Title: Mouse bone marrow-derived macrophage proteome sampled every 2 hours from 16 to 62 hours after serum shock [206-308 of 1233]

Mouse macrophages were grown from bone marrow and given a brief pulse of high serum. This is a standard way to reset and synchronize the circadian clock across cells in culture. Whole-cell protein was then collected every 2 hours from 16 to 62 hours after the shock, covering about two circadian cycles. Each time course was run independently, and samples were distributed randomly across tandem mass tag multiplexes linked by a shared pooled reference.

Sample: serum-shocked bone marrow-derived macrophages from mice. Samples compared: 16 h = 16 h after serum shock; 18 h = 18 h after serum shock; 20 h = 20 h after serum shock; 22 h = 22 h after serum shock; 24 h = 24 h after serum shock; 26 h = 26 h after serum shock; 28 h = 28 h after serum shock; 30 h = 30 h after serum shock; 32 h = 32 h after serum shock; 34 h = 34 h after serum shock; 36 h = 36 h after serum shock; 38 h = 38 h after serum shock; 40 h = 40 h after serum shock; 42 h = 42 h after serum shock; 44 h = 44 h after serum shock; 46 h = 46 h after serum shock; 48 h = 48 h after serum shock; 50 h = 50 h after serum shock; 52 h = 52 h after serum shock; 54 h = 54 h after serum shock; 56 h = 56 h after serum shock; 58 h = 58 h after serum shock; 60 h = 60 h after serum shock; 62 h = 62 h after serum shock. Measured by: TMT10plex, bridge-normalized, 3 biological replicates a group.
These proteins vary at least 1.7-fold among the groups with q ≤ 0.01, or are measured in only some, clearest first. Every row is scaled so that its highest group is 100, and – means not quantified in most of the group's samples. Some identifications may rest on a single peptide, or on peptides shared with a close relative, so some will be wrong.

gene,description,16 h,18 h,20 h,22 h,24 h,26 h,28 h,30 h,32 h,34 h,36 h,38 h,40 h,42 h,44 h,46 h,48 h,50 h,52 h,54 h,56 h,58 h,60 h,62 h
Mcm2,DNA replication licensing factor MCM2,92,98,100,99,96,94,76,72,82,74,73,73,75,64,61,59,59,55,50,52,47,49,38,46
Clec10a,C-type lectin domain family 10 member A,31,27,21,24,23,22,25,22,23,23,39,29,38,50,53,49,92,88,65,100,77,58,85,86
Rapgef5,Rap guanine nucleotide exchange factor 5,87,87,100,93,74,80,56,–,66,54,41,–,32,–,34,33,23,–,25,–,35,–,17,28
Gla,Alpha-galactosidase A,43,36,38,40,38,42,42,43,37,49,56,52,61,57,60,59,66,64,76,82,92,68,96,100
Glb1,Beta-galactosidase,46,44,48,45,42,49,50,50,50,54,54,49,60,63,60,71,69,74,80,81,91,85,97,100
Mcm6,DNA replication licensing factor MCM6,95,98,100,100,85,83,76,77,72,61,83,72,74,59,60,52,55,52,52,50,46,49,39,36
Nhlrc3,NHL repeat-containing protein 3,38,43,43,38,39,46,44,45,47,48,51,51,54,65,49,65,54,64,76,80,83,76,100,100
Med15,Mediator of RNA polymerase II transcription subunit 15,78,96,100,82,87,84,85,78,77,69,64,70,55,53,51,54,49,53,53,50,53,52,44,46
Sidt2,SID1 transmembrane family member 2,41,45,38,36,39,49,41,41,45,50,53,54,56,64,68,65,58,79,80,81,100,80,94,97
Rif1,Telomere-associated protein RIF1,90,99,100,100,96,83,73,73,77,60,64,65,59,55,46,52,57,53,48,45,46,44,43,44
Esco2,N-acetyltransferase ESCO2,63,81,85,100,78,88,59,–,49,57,27,28,24,–,16,–,16,20,23,–,17,18,–,34
Gins1,DNA replication complex GINS protein PSF1,80,100,89,86,79,71,74,71,67,57,54,66,56,54,46,54,37,40,46,46,40,48,33,32
Ctsh,Pro-cathepsin H,34,33,37,39,42,35,36,33,33,28,51,46,44,43,58,51,56,67,68,72,73,50,98,100
Sass6,Spindle assembly abnormal protein 6 homolog,58,90,84,72,100,91,47,58,79,50,38,33,30,–,21,22,21,27,19,–,31,21,14,13
Ncstn,Nicastrin,44,49,45,46,44,46,50,53,53,48,51,52,54,61,55,66,71,65,76,78,83,84,100,89
Emilin2,EMILIN-2,100,97,82,97,63,70,43,42,48,39,35,39,33,29,32,39,32,40,40,29,33,31,32,38
Slc46a3,Lysosomal proton-coupled steroid conjugate and bile acid symporter SLC46A3,24,22,30,20,29,25,26,35,34,35,34,34,36,49,41,34,50,56,82,78,100,79,75,52
Abcg1,ATP-binding cassette sub-family G member 1,28,36,28,50,59,77,92,91,93,94,87,98,78,61,87,62,77,86,72,70,78,79,82,100
Cks1b,Cyclin-dependent kinases regulatory subunit 1,34,65,77,73,89,55,59,50,51,72,72,100,66,43,29,24,16,18,21,20,19,32,13,16
Mkln1,Muskelin,100,84,83,71,62,58,44,51,46,48,46,48,43,45,45,44,49,45,50,51,52,51,51,50
Stom,Stomatin,48,50,50,53,50,51,55,54,59,53,55,58,57,67,70,66,74,71,80,85,86,89,100,96
C1qb,Complement C1q subcomponent subunit B,56,53,57,48,49,41,44,49,40,52,54,47,60,80,78,84,77,74,94,93,91,85,100,91
Mid1ip1,Mid1-interacting protein 1,79,91,100,100,68,90,50,47,54,58,31,45,32,27,30,30,34,30,38,32,36,42,30,29
Ctsc,Dipeptidyl peptidase 1,54,42,55,46,54,42,44,39,36,47,51,43,52,53,60,60,66,61,87,100,88,62,94,94
Timm17a,Mitochondrial import inner membrane translocase subunit Tim17-A,80,100,83,70,65,64,57,52,45,49,43,32,40,–,34,29,33,24,25,–,25,32,30,22
Vdac2,Non-selective voltage-gated ion channel VDAC2,49,44,46,49,46,49,46,48,45,48,53,49,55,62,61,59,66,72,67,79,76,70,90,100
Glul,Glutamine synthetase,34,35,44,41,42,46,43,41,42,43,48,34,46,55,61,59,63,64,95,96,100,71,88,88
Mtfr2,Mitochondrial fission regulator 2,63,78,82,–,100,73,67,–,82,74,61,77,50,–,–,–,30,28,–,–,–,21,–,18
Rasgef1b,Ras-GEF domain-containing family member 1B,100,78,85,80,60,64,26,41,30,36,29,25,27,–,27,24,25,29,25,–,30,39,23,36
Acaa1a,"3-ketoacyl-CoA thiolase A, peroxisomal",91,85,83,100,88,89,69,73,74,65,61,80,56,47,49,55,41,41,37,36,36,38,45,48
Irf8,Interferon regulatory factor 8,45,44,42,40,50,46,67,67,61,67,79,67,84,80,94,97,81,89,94,100,95,84,85,77
Pank3,Pantothenate kinase 3,85,100,95,85,76,68,58,58,60,58,62,43,46,42,44,29,41,38,49,49,49,47,39,38
Gpatch4,G patch domain-containing protein 4,87,99,85,100,84,71,64,57,60,56,–,40,42,43,40,41,38,32,44,47,43,47,42,44
Tlr7,Toll-like receptor 7,46,39,44,44,44,47,52,46,52,51,58,52,58,65,60,70,67,72,85,80,85,76,77,100
Micall2,MICAL-like protein 2,100,99,96,100,82,89,74,70,71,70,70,72,63,56,56,53,60,56,52,55,47,47,47,44
Kifc1,Kinesin-like protein KIFC1,49,63,80,71,73,81,80,86,100,80,78,65,47,43,47,55,44,37,37,35,35,37,31,31
Sumf1,Formylglycine-generating enzyme,90,94,91,100,89,91,72,69,72,63,61,63,53,46,43,49,51,47,54,56,54,55,53,57
Unc119,Protein unc-119 homolog A,100,95,86,80,77,70,73,64,69,64,61,64,54,60,51,55,59,44,50,58,46,46,36,36
Tlr8,Toll-like receptor 8,39,35,36,33,34,33,51,50,48,49,62,44,57,74,83,69,80,74,93,84,99,93,100,95
Ppt2,Lysosomal thioesterase PPT2,41,43,46,43,44,43,45,50,46,49,55,56,59,61,50,–,68,78,100,85,80,73,81,94
Itga5,Integrin alpha-5,100,97,88,87,88,72,62,63,55,54,50,53,39,39,43,35,41,43,35,28,32,39,39,31
Defb20,Beta-defensin 20,30,31,33,20,27,30,40,39,–,46,49,–,44,47,51,45,62,–,74,83,88,57,100,–
Gusb,Beta-glucuronidase,37,38,33,44,42,51,38,43,41,41,46,46,49,51,52,64,71,69,65,70,69,64,100,100
Mcm4,DNA replication licensing factor MCM4,87,88,100,100,86,90,79,75,74,71,79,78,69,60,54,59,55,54,50,51,46,48,42,44
Kcnn4,Intermediate conductance calcium-activated potassium channel protein 4,100,86,96,93,82,65,48,44,47,38,–,31,31,29,51,32,27,26,25,19,26,29,20,24
Shcbp1,SHC SH2 domain-binding protein 1,72,87,91,89,79,94,85,80,100,70,83,81,60,64,37,56,55,46,40,53,34,57,24,23
Nop2,Nucleolar protein 1,99,100,96,97,80,80,67,69,73,69,67,63,57,54,60,53,59,52,49,51,54,54,52,47
Tmf1,TATA element modulatory factor,91,100,87,87,70,71,60,61,59,50,55,58,47,50,42,48,46,45,50,48,44,49,46,43
Prr11,Proline-rich protein 11,37,54,75,84,71,80,79,72,100,66,46,55,44,22,19,–,15,9,17,14,16,15,19,11
Pyroxd2,Pyridine nucleotide-disulfide oxidoreductase domain-containing protein 2,29,–,–,–,–,41,42,39,45,55,51,58,–,69,63,65,–,77,–,85,80,84,87,100
Nhsl3,NHS-like protein 3,41,48,39,42,46,53,59,64,62,60,65,70,68,78,74,86,100,83,79,80,91,87,82,94
Ids,Iduronate 2-sulfatase,41,44,40,39,40,44,41,46,49,45,50,52,55,54,58,59,68,75,76,87,83,74,99,100
Dnmt1,DNA (cytosine-5)-methyltransferase 1,94,99,100,96,81,88,81,82,93,71,69,69,69,59,51,55,57,55,49,50,47,48,41,46
Col1a1,Collagen alpha-1(I) chain,80,82,100,65,74,58,37,38,24,35,33,26,22,22,42,28,21,22,47,31,29,39,35,36
Mcm5,DNA replication licensing factor MCM5,100,84,100,98,87,95,84,87,85,74,79,76,72,71,60,67,56,53,55,58,51,53,39,43
Stat4,Signal transducer and activator of transcription 4,87,84,100,87,75,67,71,71,55,38,43,42,–,36,33,41,–,31,23,24,22,25,24,22
Hyal1,Hyaluronidase-1,28,–,–,28,37,34,41,43,44,–,38,49,47,41,45,66,59,63,59,54,68,70,84,100
Csf2rb2,Interleukin-3 receptor class 2 subunit beta,36,36,48,47,53,63,76,77,77,100,72,74,65,80,76,78,90,80,76,80,82,90,83,75
Itgam,Integrin alpha M,97,100,98,99,97,96,84,85,86,80,77,87,70,61,61,61,59,59,49,51,49,51,48,50
Cd300a,CMRF35-like molecule 8,16,10,7,16,–,15,6,15,4,16,5,30,43,30,31,27,14,29,100,43,41,36,47,66
Cd63,CD63 antigen,36,48,32,33,33,42,40,37,39,35,52,50,49,53,60,52,64,62,69,65,73,73,67,100
Myo7a,Unconventional myosin-VIIa,100,91,92,95,70,76,59,63,62,54,50,50,45,43,40,48,48,41,42,42,40,37,38,43
Ube2s,Ubiquitin-conjugating enzyme E2 S,47,91,91,85,100,76,73,76,68,58,71,43,45,22,40,32,28,20,20,20,21,23,23,23
Usp18,Ubl carboxyl-terminal hydrolase 18,100,45,47,58,49,43,41,46,40,29,43,34,37,23,36,29,30,30,20,25,23,12,14,18
Sgo1,Shugoshin 1,39,55,76,–,54,74,–,–,100,66,29,–,26,–,–,–,17,–,–,–,–,–,–,–
Spp1,Osteopontin,73,100,99,99,89,74,65,62,68,72,45,54,47,29,35,34,30,28,44,37,34,39,37,41
Ppfibp1,Liprin-beta-1,93,100,88,89,86,77,64,66,60,52,59,61,56,55,57,52,54,53,52,53,50,44,53,50
Gpr84,G-protein coupled receptor 84,98,100,84,80,78,71,62,57,70,71,60,56,50,58,48,72,50,52,44,44,34,43,27,38
Abcd3,ATP-binding cassette sub-family D member 3,100,94,89,85,95,91,84,79,78,86,67,67,55,51,51,42,55,50,40,38,43,46,38,40
Fmo5,Flavin-containing monooxygenase 5,42,30,34,48,50,52,46,52,51,66,63,79,88,79,81,62,80,86,91,72,72,85,89,100
Mertk,Tyrosine-protein kinase Mer,55,50,57,58,56,63,71,71,78,77,89,81,85,96,98,100,98,86,93,89,93,85,89,81
Hmgcr,3-hydroxy-3-methylglutaryl-coenzyme A reductase,100,79,79,100,81,79,48,59,51,64,46,48,43,60,33,39,27,14,33,52,30,60,25,21
Usp35,ubiquitinyl hydrolase 1,35,41,41,50,45,50,54,69,66,77,72,63,74,96,94,85,79,71,94,86,100,93,82,79
Milr1,Allergin-1,100,96,96,78,87,75,87,92,82,82,65,78,56,59,60,62,56,55,49,50,48,48,41,35
Srxn1,Sulfiredoxin-1,70,100,78,80,72,68,58,55,57,55,61,56,52,45,47,35,46,35,37,36,31,30,37,32
Dpp7,Dipeptidyl peptidase 2,38,31,35,46,36,45,38,46,43,44,51,48,53,51,60,46,64,67,72,80,77,66,84,100
Cd93,Complement component C1q receptor,97,89,100,82,87,80,65,59,62,60,66,50,50,43,44,46,44,47,48,47,47,46,41,44
Dhcr24,Delta(24)-sterol reductase,73,70,82,92,74,100,65,65,64,66,77,51,42,39,46,43,28,26,38,33,33,36,24,27
L1td1,LINE-1 type transposase domain-containing protein 1,26,24,24,35,–,25,–,33,–,33,–,–,55,76,–,70,91,–,98,87,83,92,100,85
Itgal,Integrin alpha-L,100,98,98,80,89,72,68,67,70,62,52,54,49,41,44,39,40,42,39,42,41,38,46,41
Fancd2,Fanconi anemia group D2 protein homolog,51,78,74,97,67,90,81,91,100,–,76,61,59,50,36,31,32,28,35,34,31,34,19,15
Ggcx,Vitamin K-dependent gamma-carboxylase,45,52,50,53,60,53,59,62,60,64,66,64,73,65,76,79,79,77,96,77,98,87,89,100
Tcp11l2,T-complex protein 11-like protein 2,29,31,32,46,64,66,89,75,73,88,100,91,95,100,86,95,85,100,56,62,58,60,46,43
Arsk,Arylsulfatase K,36,32,43,44,37,43,50,45,43,51,51,41,49,54,60,61,62,71,62,60,67,69,88,100
Marcksl1,MARCKS-related protein,79,100,79,97,59,65,57,41,38,56,54,49,43,41,37,44,33,32,41,39,27,18,34,38
Mcm7,DNA replication licensing factor MCM7,88,86,95,100,91,90,72,73,74,67,65,72,69,61,53,60,53,50,50,49,46,46,42,49
Csf3r,Granulocyte colony-stimulating factor receptor,28,–,–,–,–,54,39,54,52,57,69,73,–,70,74,86,–,82,–,91,93,73,100,79
Hexb,Beta-hexosaminidase subunit beta,41,40,48,46,44,54,50,45,50,51,53,52,52,55,61,61,67,65,70,68,72,70,86,100
Selenop,Selenoprotein P,23,24,25,28,35,28,49,47,46,56,43,70,–,65,74,54,–,73,90,99,100,98,85,79
Fchsd2,F-BAR and double SH3 domains protein 2,51,55,57,52,49,50,54,59,51,54,63,58,62,72,74,77,83,78,100,98,98,80,92,96
Selenos,Selenoprotein S,98,93,77,100,65,82,60,66,73,66,50,–,59,41,51,48,44,–,45,46,42,45,47,43
Bard1,BRCA1-associated RING domain protein 1,46,67,71,100,73,77,55,–,–,51,70,–,–,–,28,17,–,–,–,–,32,–,–,–
Ube2l6,Ubiquitin/ISG15-conjugating enzyme E2 L6,100,78,95,78,76,62,76,71,76,74,43,56,48,42,42,43,45,43,35,40,35,38,35,34
Ephx1,Epoxide hydrolase 1,54,44,44,44,42,48,44,43,43,52,53,55,63,66,66,73,67,76,80,82,100,90,91,98
Maged2,Melanoma-associated antigen D1,78,86,93,100,93,82,79,80,71,77,65,67,58,50,51,54,59,45,48,46,43,49,48,48
Eri1,3'-5' exoribonuclease 1,80,90,95,91,100,86,90,82,87,69,78,79,80,65,61,64,55,62,55,55,56,53,49,56
Gins4,DNA replication complex GINS protein SLD5,92,100,99,100,90,97,82,78,86,69,71,83,68,52,52,60,54,52,50,45,48,39,46,50
Itgb2,Integrin beta-2,99,93,97,98,100,97,83,84,77,78,88,80,61,54,60,57,59,61,43,48,46,49,50,49
Clec4a1,"C-type lectin domain family 4, member a1",36,38,31,33,31,32,44,47,40,44,60,66,67,74,88,79,100,91,82,94,89,68,90,89
Pxk,PX domain-containing protein kinase-like protein,100,89,91,98,86,78,74,72,77,64,68,58,59,62,59,61,61,57,56,58,55,54,42,43
Ctsb,Cathepsin B,37,37,36,38,39,44,42,42,43,38,55,49,55,61,58,73,52,70,65,77,69,49,99,100
Espl1,Separin,61,84,90,100,82,74,73,100,86,70,50,67,53,–,29,37,35,34,38,–,29,37,30,35
Atxn10,Ataxin-10,89,100,99,80,90,88,84,80,77,70,59,67,61,50,54,47,52,62,54,53,51,57,51,51